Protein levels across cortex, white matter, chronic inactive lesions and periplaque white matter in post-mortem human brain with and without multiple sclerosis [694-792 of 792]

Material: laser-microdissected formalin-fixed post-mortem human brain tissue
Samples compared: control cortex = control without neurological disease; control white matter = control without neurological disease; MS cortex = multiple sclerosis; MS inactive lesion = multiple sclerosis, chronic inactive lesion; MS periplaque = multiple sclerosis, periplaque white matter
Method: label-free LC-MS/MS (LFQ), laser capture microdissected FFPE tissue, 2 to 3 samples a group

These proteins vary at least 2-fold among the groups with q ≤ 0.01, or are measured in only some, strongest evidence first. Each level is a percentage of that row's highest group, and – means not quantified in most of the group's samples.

TXN Thioredoxin | control cortex = 31, control white matter = 45, MS cortex = 35, MS inactive lesion = 100, MS periplaque = 53
NDUFB10 NADH dehydrogenase [ubiquinone] 1 beta subcomplex subunit 10 | control cortex = 100, control white matter = 47, MS cortex = 91, MS inactive lesion = 31, MS periplaque = 41
COA3 Cytochrome c oxidase assembly factor 3 homolog, mitochondrial | control cortex = 99, control white matter = 40, MS cortex = 100, MS inactive lesion = 48, MS periplaque = 37
PDXP Chronophin | control cortex = 100, control white matter = 77, MS cortex = 91, MS inactive lesion = 32, MS periplaque = 55
CORO1B Coronin-1B | control cortex = 40, control white matter = 90, MS cortex = 45, MS inactive lesion = 100, MS periplaque = 94
ATP5MG ATP synthase F(0) complex subunit g, mitochondrial | control cortex = 100, control white matter = 43, MS cortex = 92, MS inactive lesion = 35, MS periplaque = 44
VDAC1 Non-selective voltage-gated ion channel VDAC1 | control cortex = 83, control white matter = 41, MS cortex = 100, MS inactive lesion = 43, MS periplaque = 39
LYPLA1 Acyl-protein thioesterase 1 | control cortex = 44, control white matter = 45, MS cortex = 47, MS inactive lesion = 100, MS periplaque = 39
WASHC5 WASH complex subunit 5 | control cortex = 47, control white matter = 89, MS cortex = 33, MS inactive lesion = 35, MS periplaque = 100
ADD3 Gamma-adducin | control cortex = 34, control white matter = 43, MS cortex = 34, MS inactive lesion = 100, MS periplaque = 66
RMND1 Required for meiotic nuclear division protein 1 homolog | control cortex = 88, control white matter = –, MS cortex = 100, MS inactive lesion = 34, MS periplaque = 33
NIPSNAP1 Protein NipSnap homolog 1 | control cortex = 100, control white matter = 44, MS cortex = 92, MS inactive lesion = 38, MS periplaque = 47
PCCA Propionyl-CoA carboxylase alpha chain, mitochondrial | control cortex = 100, control white matter = 42, MS cortex = 93, MS inactive lesion = 36, MS periplaque = 52
MYG1 MYG1 exonuclease | control cortex = 35, control white matter = 80, MS cortex = 36, MS inactive lesion = 100, MS periplaque = 97
ATP6V1B2 V-type proton ATPase subunit B, brain isoform | control cortex = 100, control white matter = 60, MS cortex = 89, MS inactive lesion = 33, MS periplaque = 49
TKFC Triokinase/FMN cyclase | control cortex = 35, control white matter = 80, MS cortex = 37, MS inactive lesion = 100, MS periplaque = 77
PDHX Pyruvate dehydrogenase protein X component, mitochondrial | control cortex = 93, control white matter = 45, MS cortex = 100, MS inactive lesion = 39, MS periplaque = 45
PMVK Phosphomevalonate kinase | control cortex = 39, control white matter = 91, MS cortex = 38, MS inactive lesion = 97, MS periplaque = 100
ACSF3 Malonate--CoA ligase ACSF3, mitochondrial | control cortex = 100, control white matter = 38, MS cortex = 89, MS inactive lesion = 43, MS periplaque = 43
TPM3 Tropomyosin alpha-3 chain | control cortex = 41, control white matter = 43, MS cortex = 45, MS inactive lesion = 100, MS periplaque = 56
FKBP1A Peptidyl-prolyl cis-trans isomerase FKBP1A | control cortex = 100, control white matter = 86, MS cortex = 89, MS inactive lesion = 40, MS periplaque = 69
CLIP2 CAP-Gly domain-containing linker protein 2 | control cortex = 41, control white matter = 66, MS cortex = 44, MS inactive lesion = 100, MS periplaque = 72
ENO1 Alpha-enolase | control cortex = 38, control white matter = 67, MS cortex = 39, MS inactive lesion = 100, MS periplaque = 62
PRKAR2A cAMP-dependent protein kinase type II-alpha regulatory subunit | control cortex = 100, control white matter = 40, MS cortex = 93, MS inactive lesion = 60, MS periplaque = 43
PHYHIP Phytanoyl-CoA hydroxylase-interacting protein | control cortex = 85, control white matter = 62, MS cortex = 100, MS inactive lesion = 45, MS periplaque = 39
UGP2 UTP--glucose-1-phosphate uridylyltransferase | control cortex = 41, control white matter = 42, MS cortex = 39, MS inactive lesion = 100, MS periplaque = 49
OGDH 2-oxoglutarate dehydrogenase complex component E1 | control cortex = 100, control white matter = 38, MS cortex = 95, MS inactive lesion = 35, MS periplaque = 44
GSR Glutathione reductase, mitochondrial | control cortex = 40, control white matter = 34, MS cortex = 38, MS inactive lesion = 100, MS periplaque = 40
SAMHD1 Deoxynucleoside triphosphate triphosphohydrolase SAMHD1 | control cortex = 41, control white matter = 77, MS cortex = 35, MS inactive lesion = 100, MS periplaque = 72
PPP2R5C Serine/threonine-protein phosphatase 2A 56 kDa regulatory subunit gamma isoform | control cortex = 100, control white matter = 46, MS cortex = 60, MS inactive lesion = –, MS periplaque = 36
DST Dystonin | control cortex = 41, control white matter = 75, MS cortex = 44, MS inactive lesion = 100, MS periplaque = 81
GOT2 Aspartate aminotransferase, mitochondrial | control cortex = 100, control white matter = 45, MS cortex = 88, MS inactive lesion = 42, MS periplaque = 38
MACROH2A1 Core histone macro-H2A.1 | control cortex = 43, control white matter = 80, MS cortex = 44, MS inactive lesion = 76, MS periplaque = 100
PURA Transcriptional activator protein Pur-alpha | control cortex = 94, control white matter = 40, MS cortex = 100, MS inactive lesion = 39, MS periplaque = 45
NCAM2 Neural cell adhesion molecule 2 | control cortex = 100, control white matter = 69, MS cortex = 87, MS inactive lesion = 39, MS periplaque = 50
LANCL1 Glutathione S-transferase LANCL1 | control cortex = 48, control white matter = 100, MS cortex = 44, MS inactive lesion = 69, MS periplaque = 88
DDAH1 N(G),N(G)-dimethylarginine dimethylaminohydrolase 1 | control cortex = 42, control white matter = 46, MS cortex = 42, MS inactive lesion = 100, MS periplaque = 53
AK5 Adenylate kinase isoenzyme 5 | control cortex = 100, control white matter = 56, MS cortex = 83, MS inactive lesion = –, MS periplaque = 44
PHB1 Prohibitin 1 | control cortex = 100, control white matter = 46, MS cortex = 90, MS inactive lesion = 56, MS periplaque = 47
TOMM20 Mitochondrial import receptor subunit TOM20 homolog | control cortex = 93, control white matter = 36, MS cortex = 100, MS inactive lesion = –, MS periplaque = –
CASK Peripheral plasma membrane protein CASK | control cortex = 40, control white matter = 47, MS cortex = 40, MS inactive lesion = 100, MS periplaque = 36
SH3GLB2 Endophilin-B2 | control cortex = 87, control white matter = 64, MS cortex = 100, MS inactive lesion = 38, MS periplaque = 56
OCIAD1 OCIA domain-containing protein 1 | control cortex = 100, control white matter = 36, MS cortex = 79, MS inactive lesion = 46, MS periplaque = 38
RPS7 Small ribosomal subunit protein eS7 | control cortex = 91, control white matter = 46, MS cortex = 100, MS inactive lesion = 39, MS periplaque = 69
FAM162A Protein FAM162A | control cortex = 100, control white matter = 47, MS cortex = 100, MS inactive lesion = 39, MS periplaque = 37
H1-10 Histone H1.10 | control cortex = 36, control white matter = 85, MS cortex = 43, MS inactive lesion = 90, MS periplaque = 100
IDH1 Isocitrate dehydrogenase [NADP] cytoplasmic | control cortex = 45, control white matter = 83, MS cortex = 43, MS inactive lesion = 100, MS periplaque = 88
COL4A2 Collagen alpha-2(IV) chain | control cortex = 41, control white matter = 44, MS cortex = 48, MS inactive lesion = 100, MS periplaque = 53
NNT NAD(P) transhydrogenase, mitochondrial | control cortex = 100, control white matter = 45, MS cortex = 89, MS inactive lesion = 43, MS periplaque = 47
DLD Dihydrolipoyl dehydrogenase, mitochondrial | control cortex = 100, control white matter = 53, MS cortex = 97, MS inactive lesion = 43, MS periplaque = 52
ANKFY1 Rabankyrin-5 | control cortex = 39, control white matter = 77, MS cortex = 42, MS inactive lesion = 100, MS periplaque = 79
DNAJB2 DnaJ homolog subfamily B member 2 | control cortex = 72, control white matter = 96, MS cortex = 83, MS inactive lesion = 43, MS periplaque = 100
LIMCH1 LIM and calponin homology domains-containing protein 1 | control cortex = 39, control white matter = 100, MS cortex = 38, MS inactive lesion = 44, MS periplaque = 49
HINT3 Adenosine 5'-monophosphoramidase HINT3 | control cortex = 52, control white matter = 100, MS cortex = 46, MS inactive lesion = 43, MS periplaque = 90
PAICS Bifunctional phosphoribosylaminoimidazole carboxylase/phosphoribosylaminoimidazole succinocarboxamide synthetase | control cortex = 44, control white matter = 94, MS cortex = 45, MS inactive lesion = 100, MS periplaque = 70
ABCA8 ABC-type organic anion transporter ABCA8 | control cortex = –, control white matter = 42, MS cortex = –, MS inactive lesion = –, MS periplaque = 100
GPD2 Glycerol-3-phosphate dehydrogenase, mitochondrial | control cortex = 100, control white matter = 60, MS cortex = 92, MS inactive lesion = 45, MS periplaque = 48
YWHAH 14-3-3 protein eta | control cortex = 74, control white matter = 44, MS cortex = 100, MS inactive lesion = 47, MS periplaque = 42
EFHD2 EF-hand domain-containing protein D2 | control cortex = 79, control white matter = 62, MS cortex = 100, MS inactive lesion = 41, MS periplaque = 82
SEPTIN11 Septin-11 | control cortex = 98, control white matter = 47, MS cortex = 100, MS inactive lesion = 98, MS periplaque = 52
MAPT Microtubule-associated protein tau | control cortex = 100, control white matter = 82, MS cortex = 99, MS inactive lesion = 45, MS periplaque = 49
MYADM Myeloid-associated differentiation marker | control cortex = 54, control white matter = 100, MS cortex = 47, MS inactive lesion = 41, MS periplaque = 86
AARS1 Alanine--tRNA ligase, cytoplasmic | control cortex = 45, control white matter = 68, MS cortex = 46, MS inactive lesion = 100, MS periplaque = 60
COPG1 Coatomer subunit gamma-1 | control cortex = 96, control white matter = 49, MS cortex = 100, MS inactive lesion = 42, MS periplaque = 95
IDH3G Isocitrate dehydrogenase [NAD] subunit gamma, mitochondrial | control cortex = 100, control white matter = 55, MS cortex = 94, MS inactive lesion = 43, MS periplaque = 49
CRMP1 Dihydropyrimidinase-related protein 1 | control cortex = 100, control white matter = 93, MS cortex = 94, MS inactive lesion = 40, MS periplaque = 59
RAB2A Ras-related protein Rab-2A | control cortex = 100, control white matter = 74, MS cortex = 98, MS inactive lesion = 40, MS periplaque = 62
GRPEL1 GrpE protein homolog 1, mitochondrial | control cortex = 100, control white matter = 55, MS cortex = 81, MS inactive lesion = 49, MS periplaque = 41
FN3K Fructosamine-3-kinase | control cortex = 50, control white matter = 100, MS cortex = 47, MS inactive lesion = 63, MS periplaque = 94
CD38 ADP-ribosyl cyclase/cyclic ADP-ribose hydrolase 1 | control cortex = –, control white matter = 100, MS cortex = –, MS inactive lesion = 54, MS periplaque = 43
TUSC2 Tumor suppressor candidate 2 | control cortex = 100, control white matter = 40, MS cortex = 79, MS inactive lesion = –, MS periplaque = –
AP2M1 AP-2 complex subunit mu | control cortex = 99, control white matter = 49, MS cortex = 100, MS inactive lesion = 47, MS periplaque = 47
AHCY Adenosylhomocysteinase | control cortex = 48, control white matter = 81, MS cortex = 45, MS inactive lesion = 100, MS periplaque = 78
ARF4 ADP-ribosylation factor 4 | control cortex = 43, control white matter = 100, MS cortex = 42, MS inactive lesion = 68, MS periplaque = 92
MAOA Amine oxidase [flavin-containing] A | control cortex = 100, control white matter = 49, MS cortex = 91, MS inactive lesion = 79, MS periplaque = 48
TMEM11 Transmembrane protein 11, mitochondrial | control cortex = 100, control white matter = 50, MS cortex = 76, MS inactive lesion = 41, MS periplaque = 63
ARF1/ARF3 ADP-ribosylation factor 1 | control cortex = 100, control white matter = 78, MS cortex = 95, MS inactive lesion = 45, MS periplaque = 56
GNAI2 Guanine nucleotide-binding protein G(i) subunit alpha-2 | control cortex = 43, control white matter = 100, MS cortex = 47, MS inactive lesion = 86, MS periplaque = 81
ANK2 Ankyrin-2 | control cortex = 92, control white matter = 45, MS cortex = 100, MS inactive lesion = 65, MS periplaque = 54
MAT2A S-adenosylmethionine synthase isoform type-2 | control cortex = 48, control white matter = 59, MS cortex = 47, MS inactive lesion = 100, MS periplaque = 69
CORO1A Coronin-1A | control cortex = 100, control white matter = 68, MS cortex = 100, MS inactive lesion = 48, MS periplaque = 47
IMPA1 Inositol monophosphatase 1 | control cortex = 47, control white matter = 80, MS cortex = 45, MS inactive lesion = 100, MS periplaque = 83
BCAN Brevican core protein | control cortex = 59, control white matter = 100, MS cortex = 54, MS inactive lesion = 45, MS periplaque = 80
SUCLA2 Succinate--CoA ligase [ADP-forming] subunit beta, mitochondrial | control cortex = 100, control white matter = 54, MS cortex = 98, MS inactive lesion = 49, MS periplaque = 47
FH Fumarate hydratase, mitochondrial | control cortex = 97, control white matter = 59, MS cortex = 100, MS inactive lesion = 46, MS periplaque = 53
PEPD Xaa-Pro dipeptidase | control cortex = 47, control white matter = 87, MS cortex = 53, MS inactive lesion = 100, MS periplaque = 86
HSPA6 Heat shock 70 kDa protein 6 | control cortex = 55, control white matter = 90, MS cortex = 48, MS inactive lesion = 100, MS periplaque = 71
HYOU1 Hypoxia up-regulated protein 1 | control cortex = 100, control white matter = 46, MS cortex = 92, MS inactive lesion = 52, MS periplaque = 49
DIP2B Disco-interacting protein 2 homolog B | control cortex = 50, control white matter = 99, MS cortex = 49, MS inactive lesion = 77, MS periplaque = 100
GNAQ Guanine nucleotide-binding protein G(q) subunit alpha | control cortex = 49, control white matter = 100, MS cortex = 49, MS inactive lesion = 50, MS periplaque = 72
VDAC2 Non-selective voltage-gated ion channel VDAC2 | control cortex = 90, control white matter = 47, MS cortex = 100, MS inactive lesion = 48, MS periplaque = 50
AHCYL1 S-adenosylhomocysteine hydrolase-like protein 1 | control cortex = 52, control white matter = 46, MS cortex = 57, MS inactive lesion = 100, MS periplaque = 56
EEF1A1P5/EEF1A1 Putative elongation factor 1-alpha-like 3 | control cortex = 50, control white matter = 77, MS cortex = 49, MS inactive lesion = 100, MS periplaque = 79
DOCK10 Dedicator of cytokinesis protein 10 | control cortex = –, control white matter = 50, MS cortex = –, MS inactive lesion = 100, MS periplaque = 48
RHOA Transforming protein RhoA | control cortex = 50, control white matter = 100, MS cortex = 48, MS inactive lesion = 62, MS periplaque = 73
GSTO1 Glutathione S-transferase omega-1 | control cortex = 47, control white matter = 98, MS cortex = 52, MS inactive lesion = 73, MS periplaque = 100
NME2/NME2P1 Nucleoside diphosphate kinase B | control cortex = 48, control white matter = 61, MS cortex = 50, MS inactive lesion = 100, MS periplaque = 66
DLST Dihydrolipoyllysine-residue succinyltransferase component of 2-oxoglutarate dehydrogenase complex, mitochondrial | control cortex = 100, control white matter = 49, MS cortex = 96, MS inactive lesion = 59, MS periplaque = 50
CTNNB1 Catenin beta-1 | control cortex = 56, control white matter = 49, MS cortex = 52, MS inactive lesion = 100, MS periplaque = 52